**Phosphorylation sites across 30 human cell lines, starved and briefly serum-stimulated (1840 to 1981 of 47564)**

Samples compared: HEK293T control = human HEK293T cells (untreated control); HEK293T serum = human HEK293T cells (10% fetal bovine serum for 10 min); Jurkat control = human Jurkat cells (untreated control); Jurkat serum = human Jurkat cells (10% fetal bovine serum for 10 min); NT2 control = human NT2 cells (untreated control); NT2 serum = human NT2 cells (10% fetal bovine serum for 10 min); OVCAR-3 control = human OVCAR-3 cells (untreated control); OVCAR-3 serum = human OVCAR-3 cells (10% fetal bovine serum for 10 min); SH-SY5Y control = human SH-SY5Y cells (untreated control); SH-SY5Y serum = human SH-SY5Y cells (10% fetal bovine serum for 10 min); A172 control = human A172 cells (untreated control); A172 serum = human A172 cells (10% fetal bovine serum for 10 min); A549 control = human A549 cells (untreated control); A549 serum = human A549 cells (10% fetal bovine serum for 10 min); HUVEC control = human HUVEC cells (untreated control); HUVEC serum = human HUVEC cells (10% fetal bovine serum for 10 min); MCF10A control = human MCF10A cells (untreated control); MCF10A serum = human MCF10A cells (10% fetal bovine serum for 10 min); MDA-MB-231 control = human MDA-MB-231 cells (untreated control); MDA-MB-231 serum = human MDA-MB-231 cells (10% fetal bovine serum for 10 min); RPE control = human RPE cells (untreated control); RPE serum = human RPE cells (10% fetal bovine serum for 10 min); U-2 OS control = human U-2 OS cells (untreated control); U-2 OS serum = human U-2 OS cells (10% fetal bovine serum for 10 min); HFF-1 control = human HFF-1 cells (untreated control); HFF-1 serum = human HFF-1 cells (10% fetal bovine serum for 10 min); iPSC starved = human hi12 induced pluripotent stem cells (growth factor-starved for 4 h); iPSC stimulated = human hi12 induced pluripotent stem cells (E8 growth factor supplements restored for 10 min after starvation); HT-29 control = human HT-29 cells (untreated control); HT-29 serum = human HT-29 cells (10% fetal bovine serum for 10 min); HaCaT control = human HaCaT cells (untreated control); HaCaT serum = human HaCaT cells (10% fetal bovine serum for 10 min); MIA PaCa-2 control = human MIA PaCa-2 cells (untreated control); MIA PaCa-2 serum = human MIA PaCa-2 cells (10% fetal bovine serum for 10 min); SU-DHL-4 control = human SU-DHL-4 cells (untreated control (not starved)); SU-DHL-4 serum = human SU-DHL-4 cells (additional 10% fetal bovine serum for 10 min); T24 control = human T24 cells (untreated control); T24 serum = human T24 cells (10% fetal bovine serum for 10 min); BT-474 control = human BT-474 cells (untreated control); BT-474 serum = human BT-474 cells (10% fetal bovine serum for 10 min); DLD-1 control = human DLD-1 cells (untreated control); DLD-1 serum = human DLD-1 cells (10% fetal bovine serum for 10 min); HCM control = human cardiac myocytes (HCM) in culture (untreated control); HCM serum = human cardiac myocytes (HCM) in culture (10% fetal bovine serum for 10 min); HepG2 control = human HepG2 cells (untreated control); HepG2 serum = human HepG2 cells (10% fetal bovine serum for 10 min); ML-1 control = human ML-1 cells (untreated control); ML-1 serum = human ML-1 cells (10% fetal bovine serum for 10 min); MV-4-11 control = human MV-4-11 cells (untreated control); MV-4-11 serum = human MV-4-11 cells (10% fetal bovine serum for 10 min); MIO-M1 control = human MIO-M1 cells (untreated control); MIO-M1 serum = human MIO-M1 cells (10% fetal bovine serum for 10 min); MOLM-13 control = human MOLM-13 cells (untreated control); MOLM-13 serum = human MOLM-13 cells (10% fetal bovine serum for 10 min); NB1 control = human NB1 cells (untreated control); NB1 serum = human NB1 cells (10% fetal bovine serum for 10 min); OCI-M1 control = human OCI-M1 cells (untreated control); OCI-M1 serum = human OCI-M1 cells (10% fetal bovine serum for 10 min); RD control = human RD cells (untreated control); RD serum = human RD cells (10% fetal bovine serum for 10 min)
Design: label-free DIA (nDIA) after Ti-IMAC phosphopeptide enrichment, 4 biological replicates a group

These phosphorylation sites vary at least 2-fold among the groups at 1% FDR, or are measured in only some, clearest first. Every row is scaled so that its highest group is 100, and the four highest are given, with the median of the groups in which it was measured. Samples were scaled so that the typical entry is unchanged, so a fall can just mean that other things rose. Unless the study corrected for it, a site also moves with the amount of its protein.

ARPC2 S192 (Actin-related protein 2/3 complex subunit 2) [O15144]: MOLM-13 control (100), MOLM-13 serum (93), MIO-M1 serum (12), HFF-1 serum (11), median of 34 (3)
AAK1 T620 (AP2-associated protein kinase 1) [Q2M2I8]: MDA-MB-231 control (100), HaCaT control (88), ML-1 control (88), MDA-MB-231 serum (72), median of 60 (19)
GJA1 S365 (Gap junction alpha-1 protein) [P17302]: HUVEC serum (100), iPSC stimulated (90), HCM control (88), HCM serum (88), median of 28 (10)
MTSS2 S342 (Protein MTSS 2) [Q765P7]: A172 control (100), A172 serum (74), MIO-M1 control (70), HFF-1 control (52), median of 42 (13)
NRBP2 S209 (Nuclear receptor-binding protein 2) [Q9NSY0]: HCM serum (100), HCM control (36), HFF-1 serum (29), RPE serum (17), median of 48 (2)
SIPA1L1 S288 (Signal-induced proliferation-associated 1-like protein 1) [O43166]: OVCAR-3 serum (100), OVCAR-3 control (46), DLD-1 serum (40), HCM serum (39), median of 58 (4)
PLS3 S339 (Plastin-3) [P13797]: HUVEC control (100), HCM serum (84), HUVEC serum (81), HCM control (74), median of 50 (7)
KIF26A S31 (Kinesin-like protein KIF26A) [Q9ULI4]: NB1 control (100), NB1 serum (86), SH-SY5Y control (54), SH-SY5Y serum (49), median of 22 (3)
PRKCD S130 (Protein kinase C delta type) [Q05655]: MV-4-11 serum (100), MV-4-11 control (83), MOLM-13 serum (45), MOLM-13 control (44), median of 56 (3)
VIM S205 (Vimentin) [P08670]: HFF-1 control (100), HFF-1 serum (92), RPE control (47), RPE serum (43), median of 44 (5)
TAB2 S524 (TGF-beta-activated kinase 1 and MAP3K7-binding protein 2) [Q9NYJ8]: MCF10A control (100), RPE serum (94), MCF10A serum (84), MIO-M1 serum (78), median of 60 (12)
ARID1A S604 (AT-rich interactive domain-containing protein 1A) [O14497]: SH-SY5Y serum (100), SU-DHL-4 control (50), MV-4-11 control (49), MV-4-11 serum (48), median of 58 (6)
CDC42BPG S1482 (Serine/threonine-protein kinase MRCK gamma) [Q6DT37]: BT-474 serum (100), BT-474 control (93), HaCaT control (72), HaCaT serum (69), median of 42 (11)
KIAA1614 S1107 (Uncharacterized protein KIAA1614) [Q5VZ46]: HFF-1 control (100), HFF-1 serum (73), HCM control (29), A172 control (24), median of 32 (2)
SH3RF1 S323 (E3 ubiquitin-protein ligase SH3RF1) [Q7Z6J0]: RPE control (100), RPE serum (82), HUVEC control (68), HCM serum (63), median of 56 (20)
EMSY S257 (BRCA2-interacting transcriptional repressor EMSY) [Q7Z589]: BT-474 control (100), BT-474 serum (77), OCI-M1 serum (67), OCI-M1 control (64), median of 56 (10)
AJUBA S79 (LIM domain-containing protein ajuba) [Q96IF1]: MDA-MB-231 serum (100), T24 control (56), T24 serum (47), HepG2 control (38), median of 46 (3)
KBTBD11 S107 (Kelch repeat and BTB domain-containing protein 11) [O94819]: MV-4-11 serum (100), SU-DHL-4 control (95), NB1 control (93), MV-4-11 control (92), median of 44 (15)
ATRX S594 (Transcriptional regulator ATRX) [P46100]: SH-SY5Y control (100), SH-SY5Y serum (81), T24 control (49), A549 control (45), median of 46 (19)
CHD7 T2551 (Chromodomain-helicase-DNA-binding protein 7) [Q9P2D1]: SH-SY5Y serum (100), SH-SY5Y control (99), SU-DHL-4 serum (96), SU-DHL-4 control (64), median of 42 (11)
CENPV S61 (Centromere protein V) [Q7Z7K6]: NB1 control (100), NB1 serum (98), HepG2 control (78), HepG2 serum (73), median of 34 (9)
PALM3 S143 (Paralemmin-3) [A6NDB9]: iPSC stimulated (100), iPSC starved (96), NT2 control (77), NT2 serum (60), median of 40 (11)
EVI2B S294 (Protein EVI2B) [P34910]: SU-DHL-4 serum (100), SU-DHL-4 control (78), MDA-MB-231 control (69), MOLM-13 serum (52), median of 26 (9)
CARD11 S886 (Caspase recruitment domain-containing protein 11) [Q9BXL7]: HUVEC control (100), A172 control (62), HUVEC serum (60), SU-DHL-4 control (53), median of 24 (16)
UNC13B S367 (Protein unc-13 homolog B) [O14795]: BT-474 serum (100), BT-474 control (78), HUVEC control (66), HUVEC serum (62), median of 36 (6)
TEAD3 S148 (Transcriptional enhancer factor TEF-5) [Q99594]: BT-474 serum (100), HFF-1 serum (91), HT-29 serum (82), RPE serum (82), median of 58 (28)
TJP2 S174 (Tight junction protein 2) [Q9UDY2]: HaCaT control (100), T24 serum (91), HaCaT serum (78), OVCAR-3 control (35), median of 30 (<1)
ZC3H12A S344 (Endoribonuclease ZC3H12A) [Q5D1E8]: A549 serum (100), A549 control (55), iPSC stimulated (44), HT-29 serum (43), median of 50 (12)
KIF1C T1083 (Kinesin-like protein KIF1C) [O43896]: HFF-1 control (100), HUVEC control (80), HUVEC serum (67), HCM control (57), median of 44 (12)
TANC1 S63 (Protein TANC1) [Q9C0D5]: SH-SY5Y control (100), RPE control (91), HUVEC control (80), HUVEC serum (78), median of 50 (17)
PARD3B S710 (Partitioning defective 3 homolog B) [Q8TEW8]: HFF-1 control (100), OVCAR-3 control (35), HFF-1 serum (23), A172 control (19), median of 44 (2)
PPM1D S40 (Protein phosphatase 1D) [O15297]: U-2 OS control (100), U-2 OS serum (100), Jurkat serum (90), BT-474 control (77), median of 44 (6)
ITGB1BP1 S34 (Integrin beta-1-binding protein 1) [O14713]: MIO-M1 control (100), BT-474 control (95), HT-29 control (76), SH-SY5Y control (65), median of 60 (9)
SCRIB S1561 (Protein scribble homolog) [Q14160]: MCF10A serum (100), MCF10A control (99), HT-29 serum (86), MOLM-13 serum (80), median of 24 (45)
HCN2 S754 (Potassium/sodium hyperpolarization-activated cyclic nucleotide-gated channel 2) [Q9UL51]: NB1 control (100), A549 control (75), NB1 serum (53), A549 serum (27), median of 28 (1)
ENTREP3 S574 (Protein ENTREP3) [P81408]: A172 serum (100), NB1 serum (98), NB1 control (95), A172 control (89), median of 54 (14)
SHANK2 S831 (SH3 and multiple ankyrin repeat domains protein 2) [Q9UPX8]: A549 serum (100), A549 control (99), BT-474 control (88), BT-474 serum (86), median of 42 (6)
TNIK S640 (TRAF2 and NCK-interacting protein kinase) [Q9UKE5]: HCM serum (100), HT-29 serum (66), HCM control (61), HT-29 control (52), median of 52 (13)
TANC2 S1740 (Protein TANC2) [Q9HCD6]: HFF-1 serum (100), HFF-1 control (45), A549 serum (42), HCM serum (39), median of 48 (12)
LCP1 S5 (Plastin-2) [P13796]: SU-DHL-4 serum (100), MOLM-13 control (58), MOLM-13 serum (56), MCF10A serum (56), median of 22 (12)
SIPA1L1 S1565 (Signal-induced proliferation-associated 1-like protein 1) [O43166]: HFF-1 control (100), OVCAR-3 control (53), U-2 OS control (32), MCF10A control (30), median of 52 (14)
PRKD3 S31 (Serine/threonine-protein kinase D3) [O94806]: SH-SY5Y control (100), RD control (74), SH-SY5Y serum (66), SU-DHL-4 control (59), median of 50 (26)
RPRD2 S1185 (Regulation of nuclear pre-mRNA domain-containing protein 2) [Q5VT52]: HEK293T control (100), BT-474 control (96), HT-29 control (95), HEK293T serum (68), median of 42 (17)
ZNF3 S143 (Zinc finger protein 3) [P17036]: SH-SY5Y serum (100), SH-SY5Y control (74), SU-DHL-4 control (48), SU-DHL-4 serum (43), median of 30 (15)
BCL11B T754 (B-cell lymphoma/leukemia 11B) [Q9C0K0]: Jurkat serum (100), Jurkat control (88), U-2 OS control (4), U-2 OS serum (3), median of 22 (<1)
RPS28 S23 (Small ribosomal subunit protein eS28) [P62857]: MIA PaCa-2 control (100), Jurkat control (82), HT-29 serum (76), MIA PaCa-2 serum (72), median of 58 (10)
TEP1 S397 (Telomerase protein component 1) [Q99973]: HUVEC serum (100), HUVEC control (91), HCM serum (83), HCM control (76), median of 48 (15)
DDX5 T224 (Probable ATP-dependent RNA helicase DDX5) [P17844]: Jurkat serum (100), OCI-M1 control (99), OCI-M1 serum (97), Jurkat control (94), median of 54 (14)
NACA S1227 (Nascent polypeptide-associated complex subunit alpha, muscle-specific form) [E9PAV3]: RD serum (100), RD control (100), NB1 serum (22), NB1 control (21), median of 42 (<1)
AHNAK S2798 (Neuroblast differentiation-associated protein AHNAK) [Q09666]: T24 serum (100), T24 control (93), MIO-M1 control (55), MIO-M1 serum (37), median of 32 (4)
MICAL1 S858 ([F-actin]-monooxygenase MICAL1) [Q8TDZ2]: HCM serum (100), HFF-1 serum (73), NB1 serum (57), MV-4-11 serum (47), median of 52 (7)
UBAP2 S473 (Ubiquitin-associated protein 2) [Q5T6F2]: OVCAR-3 control (100), Jurkat control (97), T24 control (85), OVCAR-3 serum (70), median of 58 (15)
NACA S1250 (Nascent polypeptide-associated complex subunit alpha, muscle-specific form) [E9PAV3]: RD serum (100), RD control (100), NB1 serum (22), NB1 control (21), median of 42 (<1)
KAT6A S473 (Histone acetyltransferase KAT6A) [Q92794]: SU-DHL-4 control (100), OCI-M1 control (92), SU-DHL-4 serum (92), OCI-M1 serum (89), median of 60 (10)
SORBS3 T80 (Vinexin) [O60504]: HepG2 serum (100), HCM control (97), HCM serum (87), HFF-1 control (81), median of 24 (3)
DOCK10 T1440 (Dedicator of cytokinesis protein 10) [Q96BY6]: HFF-1 serum (100), HFF-1 control (95), HCM serum (94), HCM control (90), median of 44 (20)
BNIP3L S95 (BCL2/adenovirus E1B 19 kDa protein-interacting protein 3-like) [O60238]: RPE serum (100), U-2 OS serum (67), OCI-M1 serum (32), HCM control (32), median of 48 (1)
DOCK9 S1255 (Dedicator of cytokinesis protein 9) [Q9BZ29]: HUVEC control (100), HUVEC serum (99), ML-1 serum (50), MDA-MB-231 serum (46), median of 48 (4)
TLN1 S446 (Talin-1) [Q9Y490]: HCM serum (100), HCM control (72), MIO-M1 serum (66), HFF-1 serum (55), median of 48 (3)
MAP7D3 S210 (MAP7 domain-containing protein 3) [Q8IWC1]: MDA-MB-231 control (100), MDA-MB-231 serum (65), T24 control (56), HFF-1 control (38), median of 44 (9)
SH3BP1 T626 (SH3 domain-binding protein 1) [Q9Y3L3]: HaCaT control (100), OCI-M1 control (46), T24 control (46), OCI-M1 serum (43), median of 56 (3)
FCHSD2 S675 (F-BAR and double SH3 domains protein 2) [O94868]: HUVEC control (100), HFF-1 serum (100), HUVEC serum (86), RPE serum (43), median of 36 (12)
OCLN S8 (Occludin) [Q16625]: HaCaT serum (100), DLD-1 serum (79), iPSC stimulated (66), OVCAR-3 serum (47), median of 32 (7)
TMEM248 S300 (Transmembrane protein 248) [Q9NWD8]: HFF-1 control (100), HT-29 control (84), HT-29 serum (65), DLD-1 control (62), median of 40 (17)
FAM83G S4 (Protein FAM83G) [A6ND36]: MDA-MB-231 serum (100), MDA-MB-231 control (94), OVCAR-3 control (47), MCF10A control (43), median of 54 (15)
NCOR2 S149 (Nuclear receptor corepressor 2) [Q9Y618]: U-2 OS serum (100), U-2 OS control (82), RPE serum (54), Jurkat serum (50), median of 58 (26)
PSD3 S770 (PH and SEC7 domain-containing protein 3) [Q9NYI0]: HCM serum (100), HCM control (56), RPE serum (29), ML-1 serum (22), median of 44 (3)
PEAK1 S826 (Inactive tyrosine-protein kinase PEAK1) [Q9H792]: HFF-1 serum (100), HFF-1 control (78), HCM serum (68), HCM control (58), median of 56 (4)
PDLIM5 S137 (PDZ and LIM domain protein 5) [Q96HC4]: HCM serum (100), HFF-1 serum (70), ML-1 serum (54), HCM control (50), median of 46 (13)
FOXK1 S459 (Forkhead box protein K1) [P85037]: ML-1 serum (100), ML-1 control (93), MIA PaCa-2 serum (84), MIA PaCa-2 control (72), median of 54 (21)
PHACTR2 S522 (Phosphatase and actin regulator 2) [O75167]: RPE serum (100), HUVEC serum (99), HFF-1 serum (94), HCM serum (91), median of 58 (20)
MAP1A S1776 (Microtubule-associated protein 1A) [P78559]: U-2 OS serum (100), A172 serum (86), A172 control (65), HFF-1 serum (45), median of 32 (9)
DTD1 S197 (D-aminoacyl-tRNA deacylase 1) [Q8TEA8]: T24 serum (100), MIA PaCa-2 serum (63), MIA PaCa-2 control (62), SU-DHL-4 serum (51), median of 32 (3)
PAK4 T207 (Serine/threonine-protein kinase PAK 4) [O96013]: MIO-M1 serum (100), MIO-M1 control (92), OVCAR-3 control (75), HepG2 serum (74), median of 56 (39)
NEK4 S661 (Serine/threonine-protein kinase Nek4) [P51957]: ML-1 control (100), MOLM-13 control (99), MOLM-13 serum (99), SU-DHL-4 control (88), median of 58 (16)
FAM83E S351 (Protein FAM83E) [Q2M2I3]: BT-474 control (100), BT-474 serum (97), HT-29 serum (61), HT-29 control (57), median of 12 (7)
PTPN12 S449 (Tyrosine-protein phosphatase non-receptor type 12) [Q05209]: HT-29 control (100), HCM control (81), HCM serum (62), HT-29 serum (54), median of 58 (12)
NFATC3 S344 (Nuclear factor of activated T-cells, cytoplasmic 3) [Q12968]: SU-DHL-4 serum (100), SU-DHL-4 control (92), MIA PaCa-2 serum (46), MV-4-11 serum (42), median of 34 (18)
SHTN1 T537 (Shootin-1) [A0MZ66]: A549 serum (100), A549 control (99), HepG2 serum (69), HepG2 control (57), median of 50 (12)
NASP S244 (Nuclear autoantigenic sperm protein) [P49321]: NT2 control (100), T24 serum (66), SH-SY5Y control (65), MIA PaCa-2 serum (33), median of 46 (<1)
PCNT S3242 (Pericentrin) [O95613]: SU-DHL-4 serum (100), SU-DHL-4 control (86), MCF10A control (63), HT-29 control (48), median of 54 (13)
WDR47 S578 (WD repeat-containing protein 47) [O94967]: NB1 control (100), NB1 serum (97), A172 control (74), HaCaT control (64), median of 52 (16)
NUMA1 S271 (Nuclear mitotic apparatus protein 1) [Q14980]: HT-29 serum (100), HaCaT control (97), HaCaT serum (95), HT-29 control (92), median of 40 (6)
CEP170 S879 (Centrosomal protein of 170 kDa) [Q5SW79]: A172 serum (100), A172 control (58), MIA PaCa-2 serum (58), NB1 serum (37), median of 42 (6)
PALLD S719 (Palladin) [Q8WX93]: HFF-1 serum (100), U-2 OS serum (52), HCM serum (36), U-2 OS control (36), median of 34 (5)
NES S1521 (Nestin) [P48681]: RD serum (100), RD control (68), iPSC stimulated (39), iPSC starved (32), median of 24 (3)
ACTN1 S362 (Alpha-actinin-1) [P12814]: HUVEC control (100), HUVEC serum (87), RPE control (55), HFF-1 control (48), median of 32 (10)
CAVIN2 S25 (Caveolae-associated protein 2) [O95810]: A172 serum (100), MCF10A control (92), A172 control (86), MIA PaCa-2 serum (70), median of 26 (8)
PPL S1657 (Periplakin) [O60437]: OVCAR-3 serum (100), HaCaT serum (86), HaCaT control (82), OVCAR-3 control (80), median of 32 (14)
EMD S176 (Emerin) [P50402]: MCF10A serum (100), MCF10A control (85), HUVEC control (41), SU-DHL-4 serum (36), median of 10 (20)
AGFG1 T177 (Arf-GAP domain and FG repeat-containing protein 1) [P52594]: SH-SY5Y control (100), A549 control (91), OVCAR-3 control (84), T24 control (84), median of 58 (23)
RTN1 S71 (Reticulon-1) [Q16799]: NB1 control (100), NB1 serum (99), RD serum (73), RD control (69), median of 26 (11)
RRN3 S640 (RNA polymerase I-specific transcription initiation factor RRN3) [Q9NYV6]: MIA PaCa-2 serum (100), MIA PaCa-2 control (92), OCI-M1 control (91), OCI-M1 serum (83), median of 58 (22)
FYCO1 S196 (FYVE and coiled-coil domain-containing protein 1) [Q9BQS8]: HCM control (100), HCM serum (78), HFF-1 control (60), HFF-1 serum (43), median of 60 (14)
KIAA1217 S357 (Sickle tail protein homolog) [Q5T5P2]: MCF10A control (100), HT-29 control (97), HT-29 serum (75), BT-474 control (67), median of 46 (14)
ITGB4 S809 (Integrin beta-4) [P16144]: MCF10A serum (100), MCF10A control (65), HUVEC serum (50), HUVEC control (43), median of 30 (12)
CAMKK1 S475 (Calcium/calmodulin-dependent protein kinase kinase 1) [Q8N5S9]: MIO-M1 serum (100), MCF10A control (62), MCF10A serum (56), MIA PaCa-2 serum (39), median of 48 (3)
GAB2 S405 (GRB2-associated-binding protein 2) [Q9UQC2]: OCI-M1 control (100), OCI-M1 serum (90), SH-SY5Y serum (53), NB1 serum (48), median of 54 (9)
MPRIP S891 (Myosin phosphatase Rho-interacting protein) [Q6WCQ1]: HFF-1 serum (100), HFF-1 control (92), MDA-MB-231 control (86), MDA-MB-231 serum (68), median of 58 (20)
ACD S339 (Adrenocortical dysplasia protein homolog) [Q96AP0]: Jurkat control (100), Jurkat serum (93), SU-DHL-4 control (75), OCI-M1 control (72), median of 60 (30)
PAM S918 (Peptidyl-glycine alpha-amidating monooxygenase) [P19021]: ML-1 serum (100), U-2 OS serum (85), ML-1 control (77), HCM serum (39), median of 38 (6)
PHLPP1 S412 (PH domain leucine-rich repeat-containing protein phosphatase 1) [O60346]: A549 control (100), iPSC stimulated (98), iPSC starved (95), A549 serum (93), median of 52 (23)
SNX2 S117 (Sorting nexin-2) [O60749]: HFF-1 serum (100), HCM serum (56), MCF10A serum (50), HCM control (36), median of 42 (7)
MSANTD2 S27 (Myb/SANT-like DNA-binding domain-containing protein 2) [Q6P1R3]: HUVEC control (100), HUVEC serum (82), HFF-1 control (81), RPE control (78), median of 58 (32)
PPIP5K1 S964 (Inositol hexakisphosphate and diphosphoinositol-pentakisphosphate kinase 1) [Q6PFW1]: HT-29 control (100), HT-29 serum (95), NB1 control (94), NB1 serum (80), median of 58 (17)
SLC38A10 S545 (Solute carrier family 38 member 10) [Q9HBR0]: HCM control (100), HCM serum (93), HFF-1 control (77), HFF-1 serum (61), median of 22 (8)
AGAP1 T836 (Arf-GAP with GTPase, ANK repeat and PH domain-containing protein 1) [Q9UPQ3]: HCM control (100), HCM serum (83), HepG2 serum (78), HepG2 control (78), median of 56 (40)
NFAT5 S145 (Nuclear factor of activated T-cells 5) [O94916]: MIA PaCa-2 serum (100), MIA PaCa-2 control (86), HepG2 serum (28), T24 serum (18), median of 42 (3)
TNIK S688 (TRAF2 and NCK-interacting protein kinase) [Q9UKE5]: iPSC starved (100), iPSC stimulated (74), OVCAR-3 control (49), OVCAR-3 serum (43), median of 42 (8)
SCAND1 S13 (SCAN domain-containing protein 1) [P57086]: T24 control (100), ML-1 control (45), MDA-MB-231 control (45), T24 serum (42), median of 48 (6)
NFATC2 S759 (Nuclear factor of activated T-cells, cytoplasmic 2) [Q13469]: SU-DHL-4 control (100), SU-DHL-4 serum (93), HepG2 serum (55), HepG2 control (40), median of 26 (6)
LMCD1 S16 (LIM and cysteine-rich domains protein 1) [Q9NZU5]: OVCAR-3 control (100), OVCAR-3 serum (100), MIO-M1 serum (71), HFF-1 control (33), median of 38 (2)
TFEB S332 (Transcription factor EB) [P19484]: SU-DHL-4 control (100), SU-DHL-4 serum (75), MCF10A control (29), MCF10A serum (24), median of 54 (10)
LMO7 S276 (LIM domain only protein 7) [Q8WWI1]: HFF-1 control (100), RPE control (80), RPE serum (72), A172 serum (58), median of 38 (2)
FLRT3 S593 (Leucine-rich repeat transmembrane protein FLRT3) [Q9NZU0]: MCF10A control (100), SH-SY5Y control (89), MCF10A serum (56), SH-SY5Y serum (50), median of 36 (18)
PKP2 Y261 (Plakophilin-2) [Q99959]: MCF10A serum (100), MCF10A control (58), DLD-1 control (20), DLD-1 serum (18), median of 24 (3)
MYO1E S1009 (Unconventional myosin-Ie) [Q12965]: HUVEC control (100), HUVEC serum (68), A549 control (50), A549 serum (44), median of 38 (5)
GAB2 S368 (GRB2-associated-binding protein 2) [Q9UQC2]: OCI-M1 serum (100), OCI-M1 control (90), SH-SY5Y control (63), SH-SY5Y serum (61), median of 56 (9)
CTNND1 S252 (Catenin delta-1) [O60716]: HFF-1 control (100), HUVEC control (97), HaCaT control (80), MCF10A control (68), median of 54 (29)
C1orf226 S47 (Uncharacterized protein C1orf226) [A1L170]: BT-474 control (100), DLD-1 control (95), BT-474 serum (81), DLD-1 serum (61), median of 44 (6)
EHBP1L1 S285 (EH domain-binding protein 1-like protein 1) [Q8N3D4]: A172 control (100), A172 serum (99), HFF-1 control (91), HUVEC control (81), median of 48 (37)
SSH1 S897 (Protein phosphatase Slingshot homolog 1) [Q8WYL5]: HFF-1 serum (100), RPE serum (98), HCM serum (68), HCM control (47), median of 60 (9)
NDRG1 S330 (Protein NDRG1) [Q92597]: HFF-1 serum (100), HCM serum (93), MCF10A serum (74), U-2 OS serum (67), median of 58 (15)
MRE11 S681 (Double-strand break repair protein MRE11) [P49959]: SU-DHL-4 serum (100), SU-DHL-4 control (89), T24 control (56), U-2 OS control (50), median of 50 (14)
ERBIN S1133 (Erbin) [Q96RT1]: HFF-1 serum (100), A172 serum (59), MIO-M1 serum (49), HFF-1 control (47), median of 58 (12)
FMNL3 S174 (Formin-like protein 3) [Q8IVF7]: HUVEC control (100), RPE control (86), HUVEC serum (76), MIO-M1 control (64), median of 60 (15)
ARVCF S203 (Splicing regulator ARVCF) [O00192]: HT-29 control (100), HT-29 serum (79), SH-SY5Y control (63), HUVEC control (53), median of 44 (10)
MASTL S453 (Serine/threonine-protein kinase greatwall) [Q96GX5]: DLD-1 control (100), NT2 control (93), NB1 control (77), DLD-1 serum (73), median of 50 (18)
AHNAK2 S294 (Protein AHNAK2) [Q8IVF2]: A172 serum (100), RPE serum (95), MCF10A serum (94), A172 control (87), median of 44 (29)
GASK1B S200 (Golgi-associated kinase 1B) [Q6UWH4]: HCM serum (100), HFF-1 control (95), HCM control (90), HFF-1 serum (82), median of 14 (11)
ANK2 S3845 (Ankyrin-2) [Q01484]: NB1 serum (100), NB1 control (79), RPE serum (44), ML-1 serum (40), median of 38 (12)
HDGFL2 S633 (Hepatoma-derived growth factor-related protein 2) [Q7Z4V5]: NT2 control (100), Jurkat control (92), SH-SY5Y control (67), HEK293T control (64), median of 52 (15)
AHNAK2 S1841 (Protein AHNAK2) [Q8IVF2]: HCM control (100), HFF-1 control (51), HCM serum (50), HaCaT control (33), median of 32 (5)
TOP2A S1247 (DNA topoisomerase 2-alpha) [P11388]: Jurkat serum (100), Jurkat control (76), iPSC stimulated (68), iPSC starved (48), median of 54 (9)
TBC1D14 S91 (TBC1 domain family member 14) [Q9P2M4]: SU-DHL-4 control (100), SU-DHL-4 serum (85), MCF10A control (83), MV-4-11 serum (79), median of 60 (26)
CAMK2G T287 (Calcium/calmodulin-dependent protein kinase type II subunit gamma) [Q13555]: HT-29 serum (100), HaCaT control (88), HT-29 control (82), HaCaT serum (75), median of 50 (2)
MGA S1195 (MAX gene-associated protein) [Q8IWI9]: MOLM-13 control (100), MOLM-13 serum (75), MV-4-11 serum (75), HEK293T control (69), median of 58 (36)
LMO7 T932 (LIM domain only protein 7) [Q8WWI1]: HFF-1 serum (100), HFF-1 control (72), A172 serum (53), A172 control (31), median of 32 (5)
ERBIN S1158 (Erbin) [Q96RT1]: HFF-1 serum (100), A172 serum (53), HFF-1 control (51), MIO-M1 serum (44), median of 54 (9)
STX4 S36 (Syntaxin-4) [Q12846]: MDA-MB-231 serum (100), MIA PaCa-2 control (94), A172 serum (88), MIA PaCa-2 serum (66), median of 38 (6)
RGS10 S41 (Regulator of G-protein signaling 10) [O43665]: OCI-M1 serum (100), OCI-M1 control (90), MV-4-11 serum (56), MV-4-11 control (43), median of 40 (7)
SART3 S769 (Spliceosome associated factor 3, U4/U6 recycling protein) [Q15020]: SU-DHL-4 control (100), SU-DHL-4 serum (82), OCI-M1 control (59), HepG2 control (55), median of 58 (11)